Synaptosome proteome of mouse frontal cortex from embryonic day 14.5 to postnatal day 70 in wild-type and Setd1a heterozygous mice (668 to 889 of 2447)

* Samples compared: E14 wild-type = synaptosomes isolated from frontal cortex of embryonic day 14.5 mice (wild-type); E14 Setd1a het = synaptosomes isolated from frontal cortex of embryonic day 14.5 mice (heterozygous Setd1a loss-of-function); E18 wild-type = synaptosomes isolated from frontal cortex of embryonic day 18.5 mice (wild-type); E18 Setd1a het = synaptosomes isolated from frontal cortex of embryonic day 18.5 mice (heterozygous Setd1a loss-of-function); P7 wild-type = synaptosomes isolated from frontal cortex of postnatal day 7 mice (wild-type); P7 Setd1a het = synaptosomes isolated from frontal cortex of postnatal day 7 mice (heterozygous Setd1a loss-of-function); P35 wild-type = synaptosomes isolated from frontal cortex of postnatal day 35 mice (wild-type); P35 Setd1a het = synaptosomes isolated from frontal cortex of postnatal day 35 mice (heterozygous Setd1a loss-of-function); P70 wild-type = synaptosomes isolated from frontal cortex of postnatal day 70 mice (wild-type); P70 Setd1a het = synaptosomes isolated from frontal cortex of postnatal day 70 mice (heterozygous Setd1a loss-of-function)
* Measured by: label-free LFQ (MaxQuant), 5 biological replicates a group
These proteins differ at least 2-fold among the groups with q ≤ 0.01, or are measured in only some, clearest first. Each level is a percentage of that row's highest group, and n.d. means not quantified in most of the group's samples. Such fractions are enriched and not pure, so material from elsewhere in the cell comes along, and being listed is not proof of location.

gene,protein name,E14 wild-type,E14 Setd1a het,E18 wild-type,E18 Setd1a het,P7 wild-type,P7 Setd1a het,P35 wild-type,P35 Setd1a het,P70 wild-type,P70 Setd1a het
Abhd12,Lysophosphatidylserine lipase ABHD12,23,23,35,33,57,52,95,100,96,93
Dpp6,A-type potassium channel modulatory protein DPP6,n.d.,n.d.,9,n.d.,14,12,100,57,53,60
Rdx,Radixin,100,81,54,36,23,22,13,19,21,20
Slc25a12,"Electrogenic aspartate/glutamate antiporter SLC25A12, mitochondrial",22,22,28,21,35,34,87,73,92,100
Aldh5a1,"Succinate-semialdehyde dehydrogenase, mitochondrial",29,24,28,25,34,36,100,91,95,97
Cend1,Cell cycle exit and neuronal differentiation protein 1,17,13,28,21,30,27,98,100,65,78
Hnrnpd,Heterogeneous nuclear ribonucleoprotein D0,74,100,84,99,40,36,24,23,19,18
Map4,Microtubule-associated protein 4,46,41,71,69,85,100,19,17,14,19
Sfrp1,Secreted frizzled-related protein 1,85,100,16,17,8,6,n.d.,n.d.,n.d.,n.d.
Dlat,"Dihydrolipoyllysine-residue acetyltransferase component of pyruvate dehydrogenase complex, mitochondrial",22,28,31,22,35,26,80,80,100,99
Ndufb8,"NADH dehydrogenase [ubiquinone] 1 beta subcomplex subunit 8, mitochondrial",n.d.,18,14,13,14,13,87,96,100,69
Uqcr10,Cytochrome b-c1 complex subunit 9,25,23,23,20,25,26,71,100,90,87
Pdhx,"Pyruvate dehydrogenase protein X component, mitochondrial",26,25,30,29,31,33,76,85,100,99
Eif3l,Eukaryotic translation initiation factor 3 subunit L,99,100,55,61,44,37,20,17,18,16
Ryr2,Ryanodine receptor 2,n.d.,n.d.,n.d.,n.d.,14,12,82,79,95,100
Kcnma1,Calcium-activated potassium channel subunit alpha-1,n.d.,n.d.,15,18,35,23,77,96,82,100
Ngef,Ephexin-1,n.d.,n.d.,13,18,57,59,100,85,73,84
Wdr1,WD repeat-containing protein 1,27,26,35,43,66,69,93,87,96,100
Gabrb3,Gamma-aminobutyric acid receptor subunit beta-3,16,15,43,36,53,54,86,100,93,81
Abi2,Abl interactor 2,23,23,41,40,63,68,100,100,90,81
Rtn3,Reticulon-3,33,29,32,23,36,35,100,100,93,83
Plrg1,Pleiotropic regulator 1,68,100,59,69,27,27,13,12,8,8
Dnm1,Dynamin-1,n.d.,n.d.,n.d.,7,12,11,70,74,100,100
Ewsr1,RNA-binding protein EWS,100,95,50,68,32,29,18,18,17,19
Prkca,Protein kinase C alpha type,18,17,40,31,48,56,96,98,100,99
Prune1,Exopolyphosphatase PRUNE1,38,21,39,57,100,98,19,16,17,19
Ugp2,UTP--glucose-1-phosphate uridylyltransferase,21,19,30,40,82,69,86,73,94,100
Nebl,LIM zinc-binding domain-containing Nebulette,n.d.,n.d.,n.d.,11,13,14,51,77,96,100
Btf3l4,Transcription factor BTF3 homolog 4,100,86,64,66,39,19,27,19,16,12
Map2,Microtubule-associated protein 2,23,22,47,55,88,89,88,91,94,100
Mest,Mesoderm-specific transcript protein,100,85,34,18,15,11,9,6,8,8
Nav1,Neuron navigator 1,31,24,29,46,88,100,17,21,15,14
Gatd3,"Glutamine amidotransferase-like class 1 domain-containing protein 3, mitochondrial",27,27,33,24,36,30,83,79,97,100
Septin2,Septin-2,94,100,64,55,33,31,29,26,26,27
Gng12,Guanine nucleotide-binding protein G(I)/G(S)/G(O) subunit gamma-12,n.d.,n.d.,6,n.d.,12,14,34,53,48,100
Prkar2b,cAMP-dependent protein kinase type II-beta regulatory subunit,25,20,56,64,93,96,97,100,95,91
Eif2s3x,"Eukaryotic translation initiation factor 2 subunit 3, X-linked",100,100,66,66,56,61,26,29,28,24
Scai,Protein SCAI,n.d.,n.d.,n.d.,15,25,23,95,99,100,87
Camkk2,Calcium/calmodulin-dependent protein kinase kinase 2,24,16,23,27,68,100,94,94,82,89
Eftud2,116 kDa U5 small nuclear ribonucleoprotein component,100,96,86,72,33,27,13,9,11,12
Mvb12b,Multivesicular body subunit 12B,100,83,95,92,52,47,27,27,20,18
Fads2,Acyl-CoA 6-desaturase,65,91,100,84,56,52,14,12,10,12
Cep170b,Centrosomal protein of 170 kDa protein B,17,16,27,27,60,92,92,87,100,100
Sdr39u1,Epimerase family protein SDR39U1,22,15,22,n.d.,26,17,100,77,83,83
Ntrk2,BDNF/NT-3 growth factors receptor,19,21,67,67,98,100,98,86,77,80
Acat2,"Acetyl-CoA acetyltransferase, cytosolic",71,60,79,100,94,88,26,27,23,28
Ctbp1,C-terminal-binding protein 1,21,22,29,40,30,33,79,88,100,96
Endod1,Endonuclease domain-containing 1 protein,n.d.,n.d.,15,18,50,53,73,90,100,99
Pcbp1,Poly(rC)-binding protein 1,100,95,80,78,56,58,29,28,29,33
Prdx6,Peroxiredoxin-6,29,27,26,30,29,29,84,81,100,96
Ywhah,14-3-3 protein eta,30,25,38,49,100,85,98,89,89,97
Snph,Syntaphilin,n.d.,n.d.,n.d.,n.d.,16,17,100,95,93,82
Scn2a,Sodium channel protein type 2 subunit alpha,n.d.,n.d.,15,15,26,33,82,78,100,91
Cacnb4,Voltage-dependent L-type calcium channel subunit beta-4,n.d.,n.d.,n.d.,n.d.,14,14,100,94,77,82
Ythdf3,YTH domain-containing family protein 3,98,100,50,66,34,24,13,14,14,14
Pacs1,Phosphofurin acidic cluster sorting protein 1,32,27,44,47,72,80,95,96,100,99
Rpl27,Large ribosomal subunit protein eL27,98,100,64,64,29,39,19,22,23,21
Dync1i1,Cytoplasmic dynein 1 intermediate chain 1,15,27,51,51,96,100,76,63,70,70
Tmod2,Tropomodulin-2,23,24,47,54,99,100,94,98,98,98
Arrb1,Beta-arrestin-1,18,16,34,48,89,100,72,50,63,71
Dnm1l,Dynamin-1-like protein,30,29,42,49,76,69,100,96,92,97
Cct7,T-complex protein 1 subunit eta,100,97,85,86,71,74,31,32,35,35
Tubb2a,Tubulin beta-2A chain,17,16,37,45,100,93,86,93,68,69
Shisa7,Protein shisa-7,n.d.,n.d.,16,13,17,17,89,100,56,78
RO60,RNA-binding protein Ro60,100,91,79,75,67,57,19,16,21,17
Vars1,Valine--tRNA ligase,100,93,51,48,35,31,27,28,26,24
Prr36,Proline rich 36,81,84,82,79,82,100,20,22,21,25
Nudt21,Cleavage and polyadenylation specificity factor subunit 5,82,100,65,76,22,19,9,n.d.,n.d.,7
Ap3b2,AP-3 complex subunit beta-2,30,25,48,47,70,64,85,89,93,100
Alyref,THO complex subunit 4,61,100,42,52,23,16,13,10,12,9
Ipo5,Importin-5,100,86,56,61,50,51,25,25,28,28
Them4,Acyl-coenzyme A thioesterase THEM4,13,14,32,31,48,46,100,98,93,95
Anp32a,Acidic leucine-rich nuclear phosphoprotein 32 family member A,85,95,86,100,25,24,25,28,26,23
Eif6,Eukaryotic translation initiation factor 6,98,93,72,100,54,54,21,23,19,20
Uqcrb,Cytochrome b-c1 complex subunit 7,27,25,30,21,27,33,66,100,90,84
Mtnd5,NADH-ubiquinone oxidoreductase chain 5,n.d.,n.d.,n.d.,n.d.,12,9,67,50,61,100
Ppm1e,Protein phosphatase 1E,25,22,43,52,84,72,100,93,83,72
Fen1,Flap endonuclease 1,100,89,38,32,9,10,n.d.,n.d.,n.d.,n.d.
Ranbp1,Ran-specific GTPase-activating protein,100,88,69,78,53,60,27,27,25,22
Dut,Deoxyuridine 5'-triphosphate nucleotidohydrolase,99,100,17,25,8,7,n.d.,n.d.,n.d.,n.d.
Ndufs4,"NADH dehydrogenase [ubiquinone] iron-sulfur protein 4, mitochondrial",23,23,25,20,23,21,83,100,95,86
Ranbp3,Ran-binding protein 3,71,82,76,100,29,19,16,13,12,11
Olfm1,Noelin,16,17,16,12,16,23,92,100,96,92
Efr3b,Protein EFR3 homolog B,18,21,27,25,21,25,79,95,100,83
Arfip2,Arfaptin-2,15,17,20,20,26,27,85,100,82,81
Napa,Alpha-soluble NSF attachment protein,27,28,46,43,46,45,99,100,99,100
Eml4,Echinoderm microtubule-associated protein-like 4,57,63,78,100,54,58,19,24,17,18
Anxa7,Annexin A7,n.d.,12,34,29,38,51,68,58,100,86
Lancl1,Glutathione S-transferase LANCL1,23,20,32,36,44,38,94,83,100,92
Rac3,Ras-related C3 botulinum toxin substrate 3,11,9,45,44,74,100,13,12,n.d.,n.d.
Igsf8,Immunoglobulin superfamily member 8,16,19,30,18,25,26,65,58,100,99
Ablim2,Actin-binding LIM protein 2,n.d.,n.d.,n.d.,n.d.,14,19,80,84,100,100
Galnt2,Polypeptide N-acetylgalactosaminyltransferase 2,96,100,87,69,36,42,15,15,11,9
Hmgb1,High mobility group protein B1,84,86,92,100,52,48,23,22,24,19
U2af1/U2af1l4,Splicing factor U2AF 35 kDa subunit,63,100,50,63,22,22,7,n.d.,n.d.,7
Rpl26,Large ribosomal subunit protein uL24,84,100,51,81,31,30,12,12,15,12
Pdap1,28 kDa heat- and acid-stable phosphoprotein,90,100,88,86,71,72,24,24,29,28
Rbp1,Retinol-binding protein 1,94,72,53,100,10,7,13,10,17,18
Nt5dc3,5'-nucleotidase domain-containing protein 3,22,17,91,71,100,86,96,94,79,90
Ndufb3,NADH dehydrogenase [ubiquinone] 1 beta subcomplex subunit 3,13,17,12,15,23,24,91,93,100,89
Fads1,Acyl-CoA (8-3)-desaturase,100,100,93,68,57,52,22,24,17,16
Eprs1,Bifunctional glutamate/proline--tRNA ligase,100,91,70,74,64,64,31,31,31,30
Mars1,"Methionine--tRNA ligase, cytoplasmic",100,90,74,74,65,60,30,32,28,23
Ipo9,Importin-9,100,67,45,42,15,27,18,16,13,19
Rbm14,RNA-binding protein 14,62,85,96,100,15,21,10,12,7,10
Cyb5r1,NADH-cytochrome b5 reductase 1,16,19,17,19,20,24,66,78,95,100
Aimp2,Aminoacyl tRNA synthase complex-interacting multifunctional protein 2,100,95,57,65,39,40,19,20,15,22
Csk,Tyrosine-protein kinase CSK,56,39,55,58,59,100,13,15,13,17
Psme1,Proteasome activator complex subunit 1,61,75,78,100,56,73,20,20,18,21
Aco2,"Aconitate hydratase, mitochondrial",29,29,35,30,30,32,84,91,96,100
Cacybp,Calcyclin-binding protein,96,100,62,70,63,63,28,30,31,34
Capza2,F-actin-capping protein subunit alpha-2,30,29,41,43,64,62,100,94,92,95
Inpp4a,Inositol polyphosphate-4-phosphatase type I A,21,22,42,48,88,88,91,89,100,100
Eif3m,Eukaryotic translation initiation factor 3 subunit M,95,100,41,78,34,19,13,13,14,12
Xkr4,XK-related protein 4,14,17,48,42,83,74,75,100,57,54
Pakap,PALM2-AKAP2 fusion protein,15,16,61,59,100,100,65,72,59,59
Rplp2,Large ribosomal subunit protein P2,78,100,62,77,34,31,24,21,16,13
Ndufa5,NADH dehydrogenase [ubiquinone] 1 alpha subcomplex subunit 5,15,14,32,22,32,31,100,84,81,71
Copb1,Coatomer subunit beta,97,100,86,90,69,63,27,24,27,29
Tardbp,TAR DNA-binding protein 43,86,92,84,100,30,32,24,23,20,19
Snrpd3,Small nuclear ribonucleoprotein Sm D3,88,100,72,96,38,31,17,21,16,18
Actr1b,Beta-centractin,23,19,29,26,46,40,90,92,100,93
Nacad,NAC-alpha domain-containing protein 1,100,74,63,59,60,53,19,20,18,17
Lrrc47,Leucine-rich repeat-containing protein 47,89,100,84,83,58,57,34,30,30,33
Snx4,Sorting nexin-4,22,22,28,37,95,100,81,81,77,89
Dhx9,ATP-dependent RNA helicase A,81,100,52,59,23,14,9,13,7,5
Eif3d,Eukaryotic translation initiation factor 3 subunit D,96,100,58,77,45,45,16,17,22,19
Qdpr,Dihydropteridine reductase,18,20,25,30,29,38,59,59,87,100
Rps16,Small ribosomal subunit protein uS9,88,100,56,59,31,42,18,18,19,20
Rap1gap,Rap1 GTPase-activating protein 1,n.d.,n.d.,18,19,58,49,94,100,99,97
Mtnd4,NADH-ubiquinone oxidoreductase chain 4,7,8,9,7,11,11,45,32,100,98
Suclg2,"Succinate--CoA ligase [GDP-forming] subunit beta, mitochondrial",90,100,41,35,22,14,49,42,54,47
Nap1l1,Nucleosome assembly protein 1-like 1,100,86,60,61,47,44,29,27,30,32
Ckb,Creatine kinase B-type,37,31,26,32,36,33,79,69,100,94
Eif3g,Eukaryotic translation initiation factor 3 subunit G,100,93,55,65,33,39,22,24,22,18
Brinp1,BMP/retinoic acid-inducible neural-specific protein 1,12,n.d.,16,18,29,33,90,89,100,58
Rars1,"Arginine--tRNA ligase, cytoplasmic",98,100,76,73,60,54,30,29,28,27
Plxna2,Plexin-A2,82,100,88,92,55,56,32,29,24,22
Pym1,Partner of Y14 and mago,100,82,78,53,37,36,23,19,20,18
Igf2bp2,Insulin-like growth factor 2 mRNA-binding protein 2,100,78,33,50,2,2,n.d.,n.d.,n.d.,n.d.
Nova2,RNA-binding protein Nova-2,50,57,85,100,69,66,18,16,18,17
Gabbr2,Gamma-aminobutyric acid type B receptor subunit 2,n.d.,n.d.,18,15,44,43,98,100,91,85
Acads,"Short-chain specific acyl-CoA dehydrogenase, mitochondrial",78,100,56,46,18,14,18,17,18,23
L1cam,Neural cell adhesion molecule L1,19,27,69,59,93,100,49,50,43,44
Acsl1,Long-chain-fatty-acid--CoA ligase 1,12,27,20,20,60,54,96,85,88,100
Slc25a4,ADP/ATP translocase 1,25,32,36,29,41,44,97,100,90,91
Hexb,Beta-hexosaminidase subunit beta,23,22,24,25,31,37,88,100,90,94
Inpp1,Inositol polyphosphate 1-phosphatase,17,15,28,43,64,68,72,67,69,100
Ythdf2,YTH domain-containing family protein 2,83,100,53,42,11,11,n.d.,n.d.,n.d.,n.d.
Madd,MAP kinase-activating death domain protein,22,19,41,39,61,52,100,100,99,96
Gars1,Glycine--tRNA ligase,88,86,97,100,94,100,34,36,35,31
Crkl,Crk-like protein,98,100,88,92,44,34,27,22,26,27
Aimp1,Aminoacyl tRNA synthase complex-interacting multifunctional protein 1,100,99,77,85,71,66,24,24,25,25
Nfasc,Neurofascin,11,12,n.d.,15,n.d.,n.d.,73,81,87,100
Calm3/Calm2/Calm1,Calmodulin-3,4,9,3,15,23,50,39,68,73,100
Add3,Gamma-adducin,17,16,24,19,66,72,100,94,94,96
Prnp,Major prion protein,10,10,30,22,37,42,100,98,77,72
Vat1l,Synaptic vesicle membrane protein VAT-1 homolog-like,21,11,29,38,74,64,88,78,100,97
Ptk2b,Protein-tyrosine kinase 2-beta,n.d.,n.d.,13,15,71,62,79,100,93,81
Blvra,Biliverdin reductase A,19,21,28,32,32,36,58,68,79,100
Cds2,Phosphatidate cytidylyltransferase 2,19,15,25,20,31,27,72,54,100,97
Pde1a,"Dual specificity calcium/calmodulin-dependent 3',5'-cyclic nucleotide phosphodiesterase 1A",n.d.,n.d.,n.d.,n.d.,17,17,100,92,90,96
Mal2,Protein MAL2,n.d.,n.d.,n.d.,14,30,31,88,95,100,96
Tmx1,Thioredoxin-related transmembrane protein 1,94,100,88,71,56,63,28,27,25,20
Slc44a1,Choline transporter-like protein 1,20,22,15,14,20,12,49,49,51,100
Prkaca,cAMP-dependent protein kinase catalytic subunit alpha,23,25,37,47,88,81,100,100,87,94
Suclg1,"Succinate--CoA ligase [ADP/GDP-forming] subunit alpha, mitochondrial",31,32,31,24,24,26,72,70,86,100
Hectd4,HECT domain E3 ubiquitin protein ligase 4,53,47,69,71,95,100,30,30,21,21
Dlgap4,Disks large-associated protein 4,35,29,32,32,52,54,100,98,97,90
Rimbp2,RIMS-binding protein 2,n.d.,n.d.,n.d.,n.d.,16,16,65,76,100,78
Pdk3,"[Pyruvate dehydrogenase (acetyl-transferring)] kinase isozyme 3, mitochondrial",57,47,31,22,25,25,86,92,98,100
Smap1,Stromal membrane-associated protein 1,23,31,43,39,90,98,89,87,94,100
Khsrp,Far upstream element-binding protein 2,84,100,63,65,33,30,24,25,20,22
Ankrd17,Ankyrin repeat domain-containing protein 17,88,100,59,33,16,15,n.d.,10,8,10
Ppib,Peptidyl-prolyl cis-trans isomerase B,92,100,82,67,44,44,27,27,27,26
Abi1,Abl interactor 1,28,19,38,36,59,75,83,100,90,91
Aldoc,Fructose-bisphosphate aldolase C,31,33,24,28,43,36,100,91,83,88
Gabra1,Gamma-aminobutyric acid receptor subunit alpha-1,n.d.,n.d.,15,n.d.,13,16,88,85,98,100
H1-3,Histone H1.3,77,66,89,100,4,4,n.d.,n.d.,n.d.,n.d.
Dlgap2,Disks large-associated protein 2,n.d.,n.d.,n.d.,n.d.,12,13,100,96,95,95
Sdc3,Syndecan-3,17,16,53,56,90,100,21,29,20,18
Slc25a5,ADP/ATP translocase 2,60,66,40,26,32,27,82,92,100,94
Cdv3,Protein CDV3,100,85,66,57,70,59,24,21,21,21
Tnpo1,Transportin-1,97,100,49,66,26,26,n.d.,14,14,14
Coq9,"Ubiquinone biosynthesis protein COQ9, mitochondrial",n.d.,n.d.,13,11,13,11,73,90,100,77
Eif1ax/Eif1a,"Eukaryotic translation initiation factor 1A, X-chromosomal",100,77,39,36,32,37,12,22,16,13
Wipf3,WAS/WASL-interacting protein family member 3,16,n.d.,22,21,27,31,67,75,97,100
Add2,Beta-adducin,29,28,49,44,54,66,84,94,99,100
Nrcam,Neuronal cell adhesion molecule,29,30,48,45,67,69,100,91,93,95
Sbf1,Myotubularin-related protein 5,34,24,50,46,60,61,92,89,96,100
Lrp1,Prolow-density lipoprotein receptor-related protein 1,58,62,100,87,76,84,36,37,37,33
Tpi1,Triosephosphate isomerase,37,33,29,36,43,36,100,84,100,94
Ndufs2,"NADH dehydrogenase [ubiquinone] iron-sulfur protein 2, mitochondrial",31,30,33,27,30,33,85,86,95,100
Apoe,Apolipoprotein E,19,28,26,28,62,55,82,79,100,85
Cacna2d3,Voltage-dependent calcium channel subunit alpha-2/delta-3,n.d.,n.d.,17,14,23,18,87,100,85,88
Pcmt1,Protein-L-isoaspartate(D-aspartate) O-methyltransferase,26,23,37,37,46,38,79,75,100,95
Chl1,Neural cell adhesion molecule L1-like protein,22,24,82,88,99,100,32,34,32,30
Ndrg2,Protein NDRG2,n.d.,n.d.,12,10,27,35,87,83,91,100
Atp5f1c,"ATP synthase F(1) complex subunit gamma, mitochondrial",32,34,29,24,25,29,75,89,100,93
Pfas,Phosphoribosylformylglycinamidine synthase,100,73,49,68,19,13,12,11,13,12
Ndufa9,"NADH dehydrogenase [ubiquinone] 1 alpha subcomplex subunit 9, mitochondrial",28,30,29,26,27,27,73,74,84,100
Ndufs3,"NADH dehydrogenase [ubiquinone] iron-sulfur protein 3, mitochondrial",35,37,34,28,37,33,96,91,100,99
Capza1,F-actin-capping protein subunit alpha-1,93,100,91,92,62,57,33,34,32,32
Acot7,Cytosolic acyl coenzyme A thioester hydrolase,17,16,28,44,100,80,52,40,43,52
Ajm1,Apical junction component 1 homolog,n.d.,n.d.,n.d.,n.d.,10,n.d.,85,100,100,79
Rps14,Small ribosomal subunit protein uS11,100,96,76,60,38,39,17,22,23,24
Wdr77,Methylosome protein WDR77,100,80,79,80,73,69,33,30,27,22
Erc1,ELKS/Rab6-interacting/CAST family member 1,34,31,60,57,89,100,29,32,20,22
Snap23,Synaptosomal-associated protein 23,75,100,28,18,8,n.d.,n.d.,13,10,n.d.
Dlgap1,Disks large-associated protein 1,n.d.,n.d.,n.d.,16,16,16,62,100,80,76
Gapvd1,GTPase-activating protein and VPS9 domain-containing protein 1,89,92,100,100,96,93,32,31,29,27
Relch,RAB11-binding protein RELCH,27,23,41,50,89,70,100,86,94,83
Gabrg2,Gamma-aminobutyric acid receptor subunit gamma-2,n.d.,n.d.,22,18,40,38,92,84,90,100
Nmt2,Glycylpeptide N-tetradecanoyltransferase 2,78,100,97,100,97,90,33,31,29,30
Top1,DNA topoisomerase 1,56,100,73,60,4,4,n.d.,n.d.,n.d.,n.d.
Cisd1,CDGSH iron-sulfur domain-containing protein 1,30,28,35,29,30,36,81,85,100,83
Fech,"Ferrochelatase, mitochondrial",25,27,31,25,38,35,100,97,88,89
Tmem43,Transmembrane protein 43,75,82,100,68,46,48,28,21,23,19
Cnot10,CCR4-NOT transcription complex subunit 10,100,99,41,42,22,19,n.d.,14,18,15
Arcn1,Coatomer subunit delta,88,100,83,96,64,45,20,27,23,23
Rbm8a,RNA-binding protein 8A,88,100,38,52,9,11,n.d.,n.d.,n.d.,n.d.
Hnrnpf,Heterogeneous nuclear ribonucleoprotein F,100,75,58,54,17,19,n.d.,n.d.,n.d.,10